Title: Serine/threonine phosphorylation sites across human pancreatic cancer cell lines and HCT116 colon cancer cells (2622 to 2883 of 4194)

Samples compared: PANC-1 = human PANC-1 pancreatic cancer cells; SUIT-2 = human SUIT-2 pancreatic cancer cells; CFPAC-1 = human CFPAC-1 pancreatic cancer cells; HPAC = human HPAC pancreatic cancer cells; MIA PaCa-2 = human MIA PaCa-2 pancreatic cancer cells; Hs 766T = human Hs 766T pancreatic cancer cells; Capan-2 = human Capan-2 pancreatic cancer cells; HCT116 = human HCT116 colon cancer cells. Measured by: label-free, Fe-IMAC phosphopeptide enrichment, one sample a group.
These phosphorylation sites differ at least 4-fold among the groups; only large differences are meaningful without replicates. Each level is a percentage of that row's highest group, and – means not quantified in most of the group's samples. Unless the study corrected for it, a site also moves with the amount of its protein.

Gene name,Residue,Accession,Protein,PANC-1,SUIT-2,CFPAC-1,HPAC,MIA PaCa-2,Hs 766T,Capan-2,HCT116
CBX5,S14,P45973,Chromobox protein homolog 5,29,98,19,18,–,52,100,24
SRRM2,S1218 and/or S1219,Q9UQ35,Serine/arginine repetitive matrix protein 2,–,28,19,37,24,–,–,100
COIL,T303,P38432,Coilin,64,61,21,15,95,73,58,100
NECTIN1,S434 and/or S435,Q15223,Nectin-1,–,–,–,14,–,100,51,–
DGCR8,S95,Q8WYQ5,Microprocessor complex subunit DGCR8,–,44,22,–,58,–,–,100
DCTN2,T198,Q13561,Dynactin subunit 2,100,–,–,–,–,–,12,36
TOP2A,S1525,P11388,DNA topoisomerase 2-alpha,100,19,37,14,14,14,12,7
MBP,S16 and/or S19,P02686,Myelin basic protein,100,45,87,88,30,22,71,20
UCKL1,T53,Q9NWZ5,Uridine-cytidine kinase-like 1,35,34,15,–,–,54,20,100
AHNAK2,S765,Q8IVF2,Protein AHNAK2,–,–,25,–,54,100,30,–
KIAA1217,S1650,Q5T5P2,Sickle tail protein homolog,–,20,100,43,–,41,71,31
KMT2D,S4738,O14686,Histone-lysine N-methyltransferase 2D,61,100,87,60,20,7,17,6
CGN,S165,Q9P2M7,Cingulin,–,13,100,–,–,–,31,6
WDR62,S1123,O43379,WD repeat-containing protein 62,100,32,36,34,25,41,20,26
CCDC97,S337,Q96F63,Coiled-coil domain-containing protein 97,39,27,36,100,23,35,60,35
UBE2O,S836,Q9C0C9,(E3-independent) E2 ubiquitin-conjugating enzyme,96,38,22,–,22,–,33,100
EPB41L2,T89,O43491,Band 4.1-like protein 2,–,100,11,–,56,–,–,–
TNKS1BP1,S221,Q9C0C2,182 kDa tankyrase-1-binding protein,16,6,26,9,20,100,12,13
NFATC2,S53,Q13469,"Nuclear factor of activated T-cells, cytoplasmic 2",–,–,18,–,–,100,15,–
PARD3,S383,Q8TEW0,Partitioning defective 3 homolog,19,34,100,–,31,–,29,25
CCDC88A,S1820,Q3V6T2,Girdin,75,53,–,–,100,–,17,–
AHNAK,S4903,Q09666,Neuroblast differentiation-associated protein AHNAK,13,–,34,14,8,100,–,–
DSG2,T922,Q14126,Desmoglein-2,–,14,95,100,12,7,76,–
RIN2,S486,Q8WYP3,Ras and Rab interactor 2,19,89,45,6,9,100,–,–
ZFP36,S186,P26651,mRNA decay activator protein ZFP36,89,3,100,8,–,–,–,43
LIMD1,S423,Q9UGP4,LIM domain-containing protein 1,100,–,21,48,–,80,–,–
LIMCH1,S226,Q9UPQ0,LIM and calponin homology domains-containing protein 1,–,–,16,–,100,–,10,–
FAF1,S582,Q9UNN5,FAS-associated factor 1,48,35,100,80,–,20,18,28
CLINT1,T308,Q14677,Clathrin interactor 1,34,50,100,64,23,69,58,35
MATR3,S14,P43243,Matrin-3,–,–,–,12,–,–,–,100
CSPP1,S459,Q1MSJ5,Centrosome and spindle pole-associated protein 1,47,51,18,26,47,73,35,100
ERRFI1,S461,Q9UJM3,ERBB receptor feedback inhibitor 1,76,50,16,16,8,–,11,100
ENTR1,S243 and/or S247,Q96C92,Endosome-associated-trafficking regulator 1,32,56,21,78,57,100,–,59
PBRM1,S39,Q86U86,Protein polybromo-1,22,100,49,44,54,24,–,34
URI1,S372,O94763,Unconventional prefoldin RPB5 interactor 1,24,31,32,30,38,57,24,100
RERE,S675 and/or S679,Q9P2R6,Arginine-glutamic acid dipeptide repeats protein,69,54,64,100,17,38,43,–
CTNND1,S920,O60716,Catenin delta-1,7,–,60,39,9,42,100,28
PHACTR2,S522,O75167,Phosphatase and actin regulator 2,50,59,18,24,16,100,17,17
ANXA2/ANXA2P2,S127,P07355,Annexin A2,69,26,100,44,50,–,43,9
TRIM3,S7,O75382,Tripartite motif-containing protein 3,100,48,19,26,40,81,62,66
ASAP2,S822,O43150,"Arf-GAP with SH3 domain, ANK repeat and PH domain-containing protein 2",43,9,40,100,18,80,31,–
MAVS,S165,Q7Z434,Mitochondrial antiviral-signaling protein,23,–,100,63,30,53,77,33
PBRM1,S10,Q86U86,Protein polybromo-1,24,100,56,43,66,71,29,78
REPS1,S482,Q96D71,RalBP1-associated Eps domain-containing protein 1,81,48,–,–,–,–,23,100
ZNF318,S2243,Q5VUA4,Zinc finger protein 318,100,50,–,14,23,25,–,22
TJP3,S856,O95049,Tight junction protein ZO-3,–,–,74,78,7,–,100,26
BCL9L,S21 and/or S25,Q86UU0,B-cell CLL/lymphoma 9-like protein,–,26,14,49,100,70,98,60
WASHC2A/WASHC2C,S288,Q641Q2,WASH complex subunit 2A,24,37,48,–,–,100,–,15
RRP36,S73,Q96EU6,Ribosomal RNA processing protein 36 homolog,31,32,8,9,32,29,13,100
HSF1,S303 and/or S307,Q00613,Heat shock factor protein 1,45,48,21,64,78,100,61,54
RELL1,S109,Q8IUW5,RELT-like protein 1,25,100,13,13,44,20,13,9
RBM12B,S718,Q8IXT5,RNA-binding protein 12B,27,39,15,24,35,48,28,100
RAPGEF2,S1022,Q9Y4G8,Rap guanine nucleotide exchange factor 2,24,35,100,49,16,–,–,–
RTKN,S520,Q9BST9,Rhotekin,94,49,53,27,45,–,23,100
MBD1,S297,Q9UIS9,Methyl-CpG-binding domain protein 1,–,22,–,27,18,23,42,100
ZFP36L1,S92,Q07352,mRNA decay activator protein ZFP36L1,–,14,100,11,24,8,7,31
DCP1A,S315 and/or S319,Q9NPI6,mRNA-decapping enzyme 1A,24,58,55,21,57,31,21,100
CTNND1,T916,O60716,Catenin delta-1,16,2,100,3,8,46,79,47
TMEM154,S179,Q6P9G4,Transmembrane protein 154,–,–,100,18,–,–,–,–
MPP7/MPP3,S290,Q5T2T1,MAGUK p55 subfamily member 7,–,–,100,87,32,58,80,18
NRF1,S136,Q16656,Nuclear respiratory factor 1,36,43,22,26,51,30,32,100
PARD6B,S11,Q9BYG5,Partitioning defective 6 homolog beta,33,49,100,46,25,–,28,–
SPECC1L,S384,Q69YQ0,Cytospin-A,14,64,50,39,71,100,–,79
NAV1,S672,Q8NEY1,Neuron navigator 1,46,21,100,50,37,–,73,20
FAM234A,S21,Q9H0X4,Protein FAM234A,–,25,32,19,21,25,100,44
RANBP1,S60,P43487,Ran-specific GTPase-activating protein,36,75,44,45,100,76,22,92
MAP2K2,S293,P36507,Dual specificity mitogen-activated protein kinase kinase 2,6,88,8,–,69,100,–,61
PDLIM5,S136,Q96HC4,PDZ and LIM domain protein 5,11,–,100,63,14,–,–,92
NEDD4L,T473,Q96PU5,E3 ubiquitin-protein ligase NEDD4-like,16,33,–,–,100,33,39,23
EEF1B2,S8,P24534,Elongation factor 1-beta,12,11,74,100,–,34,–,33
SLK,S372,Q9H2G2,STE20-like serine/threonine-protein kinase,5,19,74,83,23,55,100,41
CUL4B,T85,Q13620,Cullin-4B,100,33,27,18,64,38,23,–
SPINDOC,S248 and/or S251,Q9BUA3,Spindlin interactor and repressor of chromatin-binding protein,35,89,25,34,76,41,27,100
GATAD2B,S135,Q8WXI9,Transcriptional repressor p66-beta,84,52,86,100,41,34,19,–
CDC42BPB,S1693,Q9Y5S2,Serine/threonine-protein kinase MRCK beta,32,62,100,–,–,63,–,21
ASAP1,S717 and/or S726,Q9ULH1,"Arf-GAP with SH3 domain, ANK repeat and PH domain-containing protein 1",–,–,50,–,–,100,50,20
SIK3,S551,Q9Y2K2,Serine/threonine-protein kinase SIK3,100,55,26,26,73,68,47,20
MARCKS,S46,P29966,Myristoylated alanine-rich C-kinase substrate,39,38,100,69,66,65,64,18
PAK2,T169,Q13177,Serine/threonine-protein kinase PAK 2,100,43,23,36,51,62,50,89
RBM15B,S552,Q8NDT2,Putative RNA-binding protein 15B,35,54,–,26,100,49,22,44
FAM53B,S167,Q14153,Protein FAM53B,100,35,24,98,34,91,60,99
TRIOBP,S1796,Q9H2D6,TRIO and F-actin-binding protein,9,11,47,100,14,35,32,43
PLEC,S4384 and/or S4385,Q15149,Plectin,6,–,77,100,–,33,–,9
MAP1B,S25,P46821,Microtubule-associated protein 1B,32,18,100,–,–,–,–,–
VSIR,S235,Q9H7M9,V-type immunoglobulin domain-containing suppressor of T-cell activation,–,–,–,16,100,47,12,–
NDRG2,T348 and/or S350,Q9UN36,Protein NDRG2,–,26,18,17,–,–,100,52
RRP1,S383,P56182,Ribosomal RNA processing protein 1 homolog A,–,16,10,–,25,33,17,100
RAP1GAP2,S9,Q684P5,Rap1 GTPase-activating protein 2,–,–,100,–,–,–,<1,–
VIM,S47,P08670,Vimentin,100,36,–,7,–,6,–,–
GCN1,T1629,Q92616,Stalled ribosome sensor GCN1,82,–,20,–,100,55,64,–
MTCL2,S1255,O94964,Microtubule cross-linking factor 2,–,59,35,11,55,100,–,65
BACH1,S445,O14867,Transcription regulator protein BACH1,8,30,100,43,–,–,–,–
MAPT,T498,P10636,Microtubule-associated protein tau,–,27,–,–,6,–,14,100
STX1A,S14,Q16623,Syntaxin-1A,79,–,100,44,25,46,44,46
TNKS1BP1,S1297,Q9C0C2,182 kDa tankyrase-1-binding protein,19,25,100,24,27,59,36,–
PACSIN3,S319,Q9UKS6,Protein kinase C and casein kinase substrate in neurons protein 3,23,39,100,22,58,47,10,82
AHNAK2,S593,Q8IVF2,Protein AHNAK2,99,77,28,11,100,28,25,–
SASH1,S813,O94885,SAM and SH3 domain-containing protein 1,43,48,22,38,50,100,71,28
CDK12,S265,Q9NYV4,Cyclin-dependent kinase 12,25,37,30,33,30,24,–,100
CDC45,S144,O75419,Cell division control protein 45 homolog,22,84,–,48,–,100,–,–
TP53BP1,S1216 and/or S1219,Q12888,TP53-binding protein 1,100,44,80,68,24,28,–,–
LARP4B,S524,Q92615,La-related protein 4B,33,50,75,30,100,27,20,64
ARFGAP2,S432,Q8N6H7,ADP-ribosylation factor GTPase-activating protein 2,18,12,10,8,13,100,34,37
ERF,S327,P50548,ETS domain-containing transcription factor ERF,94,34,6,59,70,52,70,100
PPP1R9A,S840,Q9ULJ8,Neurabin-1,–,30,100,69,55,19,46,69
MTCL1,S1812 and/or S1814,Q9Y4B5,Microtubule cross-linking factor 1,38,100,25,24,83,62,30,27
NUP214,S666,P35658,Nuclear pore complex protein Nup214,50,100,49,46,46,55,38,23
FCHO2,S394,Q0JRZ9,F-BAR domain only protein 2,50,43,53,77,29,87,100,10
PHLDB2,S157,Q86SQ0,Pleckstrin homology-like domain family B member 2,–,–,20,26,100,51,12,17
CEP170B,S772,Q9Y4F5,Centrosomal protein of 170 kDa protein B,24,41,61,100,24,24,37,82
ITGB4,S1498 and/or S1501,P16144,Integrin beta-4,–,24,100,73,23,26,94,–
CDC42EP1,S143,Q00587,Cdc42 effector protein 1,49,34,100,43,22,–,–,47
DENND5A,T1079 and/or S1085,Q6IQ26,DENN domain-containing protein 5A,100,45,13,–,73,36,35,13
TJP1,S178,Q07157,Tight junction protein 1,15,24,100,77,20,18,36,–
NPM1,S4,P06748,Nucleophosmin,58,43,12,41,40,38,24,100
TJP2,T1027,Q9UDY2,Tight junction protein 2,14,31,98,100,40,22,80,–
TLN1,S1641,Q9Y490,Talin-1,50,100,29,8,–,14,18,–
PIK3C2A,S259,O00443,Phosphatidylinositol 4-phosphate 3-kinase C2 domain-containing subunit alpha,26,95,100,50,31,82,19,68
TP53BP1,S1068,Q12888,TP53-binding protein 1,70,–,67,–,44,62,100,12
ESYT2,S699,A0FGR8,Extended synaptotagmin-2,–,23,–,100,–,–,–,–
ADAM17,S791,P78536,Disintegrin and metalloproteinase domain-containing protein 17,18,7,21,16,16,28,100,36
ELP1,S471,O95163,Elongator complex protein 1,11,13,–,21,6,5,24,100
VCL,S755,P18206,Vinculin,25,20,100,21,5,76,21,4
PARP4,S1722,Q9UKK3,Protein mono-ADP-ribosyltransferase PARP4,–,–,100,7,3,33,18,–
FXR1,S406 and/or S409,P51114,RNA-binding protein FXR1,80,55,27,23,100,100,20,57
FOXC1,S235,Q12948,Forkhead box protein C1,–,17,33,100,35,54,–,–
FOXC1,S241,Q12948,Forkhead box protein C1,5,17,33,100,35,54,–,34
RBMS1,S38,P29558,"RNA-binding motif, single-stranded-interacting protein 1",33,51,87,76,54,100,83,22
DST,S1382,Q03001,Dystonin,73,85,84,24,100,39,13,45
FTSJ3,S584,Q8IY81,pre-rRNA 2'-O-ribose RNA methyltransferase FTSJ3,19,–,–,–,33,–,13,100
EPN3,S264,Q9H201,Epsin-3,–,–,79,100,–,–,48,25
ARHGAP5,S1195,Q13017,Rho GTPase-activating protein 5,–,17,100,59,10,36,26,–
TCOF1,T581,Q13428,Treacle protein,57,–,18,–,100,–,–,89
TNKS1BP1,S1545,Q9C0C2,182 kDa tankyrase-1-binding protein,16,3,27,45,100,15,47,7
NAB2,S6,Q15742,NGFI-A-binding protein 2,–,–,–,23,–,8,11,100
GPALPP1,T138 and/or S140 and/or S141,Q8IXQ4,GPALPP motifs-containing protein 1,–,13,16,31,59,93,100,36
IL6ST,S667,P40189,Interleukin-6 receptor subunit beta,63,84,29,46,19,100,28,10
PDE4D/PDE4B,S202,Q08499,"3',5'-cyclic-AMP phosphodiesterase 4D",–,48,69,100,4,28,–,–
ANK3,S959,Q12955,Ankyrin-3,–,–,5,50,6,–,100,–
DVL3,S192,Q92997,Segment polarity protein dishevelled homolog DVL-3,100,–,–,63,–,18,–,43
DLG5,S1254,Q8TDM6,Disks large homolog 5,38,–,35,22,25,100,43,7
LARP7,T338,Q4G0J3,La-related protein 7,49,37,25,73,37,20,46,100
RAD9A,S272,Q99638,Cell cycle checkpoint control protein RAD9A,77,44,23,100,42,35,42,–
SRRM2,S1601,Q9UQ35,Serine/arginine repetitive matrix protein 2,73,51,25,55,56,56,55,100
MCMBP,S298,Q9BTE3,Mini-chromosome maintenance complex-binding protein,26,60,100,17,21,39,27,85
MARCKS,S159 and/or S163,P29966,Myristoylated alanine-rich C-kinase substrate,37,36,–,10,24,100,10,8
NFATC2,S330,Q13469,"Nuclear factor of activated T-cells, cytoplasmic 2",–,–,–,–,–,100,12,–
ANLN,S661,Q9NQW6,Anillin,87,62,61,21,–,100,48,–
CAST,S133,P20810,Calpastatin,21,15,39,–,20,100,12,–
LIMCH1,S379,Q9UPQ0,LIM and calponin homology domains-containing protein 1,–,–,12,–,100,–,–,–
MDC1,S793,Q14676,Mediator of DNA damage checkpoint protein 1,64,32,13,–,21,17,–,100
SRSF2,S206 and/or S208 and/or S212,Q01130,Serine/arginine-rich splicing factor 2,59,71,69,93,61,42,100,16
KIF21A,S1239,Q7Z4S6,Kinesin-like protein KIF21A,28,59,46,39,47,16,68,100
TNFAIP3,S459,P21580,Tumor necrosis factor alpha-induced protein 3,13,9,100,43,–,–,–,16
RPRD1A,S156,Q96P16,Regulation of nuclear pre-mRNA domain-containing protein 1A,41,41,32,65,23,28,48,100
PTPN14,S594,Q15678,Tyrosine-protein phosphatase non-receptor type 14,78,20,100,57,96,54,–,13
TPX2,T72,Q9ULW0,Targeting protein for Xklp2,73,58,45,9,52,100,74,46
KIF4A,S801,O95239,Chromosome-associated kinesin KIF4A,100,62,39,16,34,70,17,79
PLEKHA1,S332,Q9HB21,Pleckstrin homology domain-containing family A member 1,13,60,100,–,–,73,62,–
MACF1,T5327,Q9UPN3,"Microtubule-actin cross-linking factor 1, isoforms 1/2/3/4/5",41,49,100,65,36,33,37,9
KIF13B,S1391,Q9NQT8,Kinesin-like protein KIF13B,–,20,97,100,–,18,–,–
SGTA,S305,O43765,Small glutamine-rich tetratricopeptide repeat-containing protein alpha,20,45,42,45,16,61,21,100
AHNAK,S3411,Q09666,Neuroblast differentiation-associated protein AHNAK,100,28,–,–,–,12,–,–
MOV10,S969,Q9HCE1,Helicase MOV-10,38,80,75,27,23,66,31,100
FNBP1,S359,Q96RU3,Formin-binding protein 1,100,77,36,29,51,59,24,41
SPAG7,S158,O75391,Sperm-associated antigen 7,40,67,23,15,100,75,54,–
SENP3,S188,Q9H4L4,Sentrin-specific protease 3,58,52,–,–,100,25,20,59
USP36,S713,Q9P275,Ubiquitin carboxyl-terminal hydrolase 36,42,27,8,–,19,–,–,100
FTH1,S179,P02794,Ferritin heavy chain,68,76,36,47,35,100,68,21
ILRUN,S272,Q9H6K1,Protein ILRUN,61,100,71,25,50,74,25,44
SNRK,S569,Q9NRH2,SNF-related serine/threonine-protein kinase,–,–,–,21,100,27,24,38
ERCC6L,S820,Q2NKX8,DNA excision repair protein ERCC-6-like,42,34,27,14,47,57,34,100
EXOC2,S432,Q96KP1,Exocyst complex component 2,–,63,82,100,–,–,31,22
HSPA12A,S23,O43301,Heat shock 70 kDa protein 12A,–,100,–,–,–,13,–,–
RBM33,S41,Q96EV2,RNA-binding protein 33,48,39,25,100,30,9,28,61
MARCKSL1,S93,P49006,MARCKS-related protein,70,100,–,6,12,31,7,71
PPP6R2,S771,O75170,Serine/threonine-protein phosphatase 6 regulatory subunit 2,50,48,43,100,15,59,39,40
POLR1G,S128,O15446,DNA-directed RNA polymerase I subunit RPA34,55,100,6,15,60,56,18,60
PTPN14,S831,Q15678,Tyrosine-protein phosphatase non-receptor type 14,100,14,44,21,46,21,12,–
PLIN3,S241,O60664,Perilipin-3,57,–,100,30,–,–,13,–
INPP4B,S496,O15327,Inositol polyphosphate 4-phosphatase type II,–,10,60,51,–,–,100,–
RGS10,S10,O43665,Regulator of G-protein signaling 10,17,18,16,–,–,100,–,12
PLEKHA5,T460,Q9HAU0,Pleckstrin homology domain-containing family A member 5,–,21,40,58,27,–,100,21
EPB41L1,S430,Q9H4G0,Band 4.1-like protein 1,–,15,58,57,6,100,–,–
ADD1,S586,P35611,Alpha-adducin,7,9,53,45,17,11,100,–
SLC12A6/SLC12A4,T991,Q9UHW9,Solute carrier family 12 member 6,22,13,18,40,33,100,68,11
SHTN1,S506,A0MZ66,Shootin-1,40,–,49,54,18,14,75,100
NHERF2,S303,Q15599,Na(+)/H(+) exchange regulatory cofactor NHE-RF2,–,10,15,3,16,100,–,13
TBRG4,T65,Q969Z0,FAST kinase domain-containing protein 4,100,16,4,18,–,20,10,23
ADCY6,S54,O43306,Adenylate cyclase type 6,14,48,24,43,33,–,100,–
TNKS1BP1,S1073,Q9C0C2,182 kDa tankyrase-1-binding protein,–,13,100,32,20,41,23,–
SUPT5H,T1034,O00267,Transcription elongation factor SPT5,100,39,27,24,31,23,15,32
ABLIM3,S503,O94929,Actin-binding LIM protein 3,13,–,23,100,9,12,54,5
AAGAB,S310 and/or S311,Q6PD74,Alpha- and gamma-adaptin-binding protein p34,100,31,28,46,50,15,28,22
KIF11,T926,P52732,Kinesin-like protein KIF11,37,–,–,12,46,100,37,25
CEP170B,S421,Q9Y4F5,Centrosomal protein of 170 kDa protein B,8,20,64,100,–,14,27,55
TJP1,S821 and/or S824,Q07157,Tight junction protein 1,23,28,100,46,10,–,24,21
MAP4,T571,P27816,Microtubule-associated protein 4,100,37,–,–,18,33,–,63
SIPA1L1,S255,O43166,Signal-induced proliferation-associated 1-like protein 1,34,25,38,100,–,–,39,–
PDS5B,T1370,Q9NTI5,Sister chromatid cohesion protein PDS5 homolog B,–,51,8,35,–,100,–,–
MTCL2,S175,O94964,Microtubule cross-linking factor 2,100,47,32,–,33,91,8,42
APBB2,S409,Q92870,Amyloid beta precursor protein binding family B member 2,21,–,19,18,100,23,38,–
NES,S578,P48681,Nestin,64,18,27,–,100,5,–,–
PHLDB1,S470,Q86UU1,Pleckstrin homology-like domain family B member 1,81,18,100,–,62,52,19,8
SYTL2,S535,Q9HCH5,Synaptotagmin-like protein 2,–,–,20,51,–,–,–,100
MYO18B,S2495,Q8IUG5,Unconventional myosin-XVIIIb,41,66,20,25,87,100,92,75
TRAPPC14,S517,Q8WVR3,Trafficking protein particle complex subunit 14,64,55,32,–,21,100,–,52
DEPTOR,S244,Q8TB45,DEP domain-containing mTOR-interacting protein,58,22,68,38,7,–,100,19
CDC25C,S216,P30307,M-phase inducer phosphatase 3,29,57,18,54,26,29,100,58
ZNRF2,S151,Q8NHG8,E3 ubiquitin-protein ligase ZNRF2,100,28,66,10,11,6,36,2
CAVIN1,S118,Q6NZI2,Caveolae-associated protein 1,21,12,8,–,68,100,–,–
ZNF592,S691,Q92610,Zinc finger protein 592,50,34,100,62,59,25,60,61
SRRM2,S1233,Q9UQ35,Serine/arginine repetitive matrix protein 2,37,56,24,19,31,100,55,32
NHS,S292,Q6T4R5,Actin remodeling regulator NHS,–,46,100,12,–,13,–,12
MTMR2,S58,Q13614,"Phosphatidylinositol-3,5-bisphosphate 3-phosphatase MTMR2",45,63,23,55,76,100,43,21
MPRIP,S372,Q6WCQ1,Myosin phosphatase Rho-interacting protein,18,61,30,52,100,28,23,–
AFF4,S706,Q9UHB7,AF4/FMR2 family member 4,52,53,30,49,100,59,28,10
ATG2B,S1579,Q96BY7,Autophagy-related protein 2 homolog B,5,100,58,17,70,42,39,15
FAM83H,S1025,Q6ZRV2,Protein FAM83H,9,10,100,74,–,19,18,11
DDX24,S94,Q9GZR7,ATP-dependent RNA helicase DDX24,10,–,–,–,40,43,26,100
KIAA0930,S362,Q6ICG6,Uncharacterized protein KIAA0930,26,39,54,23,15,20,37,100
SPAG9,T365,O60271,C-Jun-amino-terminal kinase-interacting protein 4,100,51,67,30,27,28,22,–
ASPM,S425,Q8IZT6,Abnormal spindle-like microcephaly-associated protein,23,55,16,23,100,46,31,27
SRRM1,S694,Q8IYB3,Serine/arginine repetitive matrix protein 1,–,–,–,62,46,16,56,100
CDK16,S138,Q00536,Cyclin-dependent kinase 16,100,54,38,16,31,38,22,33
TGS1,S405 and/or T407,Q96RS0,Trimethylguanosine synthase,–,64,16,89,100,81,95,45
MATR3,S11,P43243,Matrin-3,–,7,–,–,–,–,–,100
GPRASP2,S512,Q96D09,G-protein coupled receptor-associated sorting protein 2,43,100,65,8,97,–,34,–
NUMB,S634,P49757,Protein numb homolog,23,–,–,–,–,–,100,–
LIMD1,S316,Q9UGP4,LIM domain-containing protein 1,–,–,16,16,17,–,–,100
PWP1,S59,Q13610,Periodic tryptophan protein 1 homolog,78,42,27,31,94,61,24,100
CSNK2B,S209,P67870,Casein kinase II subunit beta,55,41,18,11,55,47,28,100
GAB2,S543,Q9UQC2,GRB2-associated-binding protein 2,12,45,10,18,28,100,6,6
AHNAK,S3360,Q09666,Neuroblast differentiation-associated protein AHNAK,27,11,13,8,8,100,8,–
EPB41L1,S75,Q9H4G0,Band 4.1-like protein 1,–,23,16,29,5,100,64,–
SLK,S565,Q9H2G2,STE20-like serine/threonine-protein kinase,12,30,31,54,11,100,81,10
AKAP5,S178,P24588,A-kinase anchor protein 5,–,100,40,12,–,–,53,–
NCOR2,S753,Q9Y618,Nuclear receptor corepressor 2,16,19,28,100,37,50,79,27
NCOR2,S750,Q9Y618,Nuclear receptor corepressor 2,16,19,28,100,37,50,79,–
YAF2,S167,Q8IY57,YY1-associated factor 2,41,94,48,33,88,47,23,100
RSRC2,S27,Q7L4I2,Arginine/serine-rich coiled-coil protein 2,25,19,100,18,22,16,20,24
CHAF1A,S951,Q13111,Chromatin assembly factor 1 subunit A,29,71,14,30,84,–,–,100
FTSJ3,T573,Q8IY81,pre-rRNA 2'-O-ribose RNA methyltransferase FTSJ3,–,27,24,–,39,–,–,100
CDKN3,S14 and/or S15,Q16667,Cyclin-dependent kinase inhibitor 3,24,100,–,–,41,32,36,66
SRSF1,S2,Q07955,Serine/arginine-rich splicing factor 1,19,22,36,100,35,–,–,59
HSPBP1,S351,Q9NZL4,Hsp70-binding protein 1,50,18,67,39,33,21,33,100
MICALL1,S616,Q8N3F8,MICAL-like protein 1,–,–,48,90,34,100,–,13
SPATS2L,S526,Q9NUQ6,SPATS2-like protein,–,100,38,22,10,17,10,7
NDRG3,S334,Q9UGV2,Protein NDRG3,20,32,25,–,18,100,37,29
HECTD4,S1039,Q9Y4D8,Probable E3 ubiquitin-protein ligase HECTD4,–,–,3,–,–,100,–,–
PRAG1,S653,Q86YV5,Inactive tyrosine-protein kinase PRAG1,55,52,50,100,21,53,40,28
EPHA2,S892,P29317,Ephrin type-A receptor 2,100,25,30,51,27,37,19,–
CRYBG1,S941,Q9Y4K1,Beta/gamma crystallin domain-containing protein 1,100,–,92,27,–,–,–,11
DAP,S49,P51397,Death-associated protein 1,100,57,44,74,53,47,20,9
WWC1,S947,Q8IX03,Protein KIBRA,–,8,53,100,58,–,12,9
PATJ,S1212,Q8NI35,InaD-like protein,24,15,100,84,–,12,36,40
IFI16,S168,Q16666,Gamma-interferon-inducible protein 16,–,–,16,–,26,100,–,–
SRRM1,S791 and/or T793 and/or S795,Q8IYB3,Serine/arginine repetitive matrix protein 1,11,42,86,84,100,39,68,–
TRIP11,S1842 and/or T1846,Q15643,Thyroid receptor-interacting protein 11,100,71,54,91,59,21,30,6
ARHGAP23,S1393,Q9P227,Rho GTPase-activating protein 23,5,11,83,74,100,19,–,7
RCC2,S51,Q9P258,Protein RCC2,37,50,57,100,64,25,71,50
LMNA,S546,P02545,Prelamin-A/C,67,69,71,31,13,100,–,–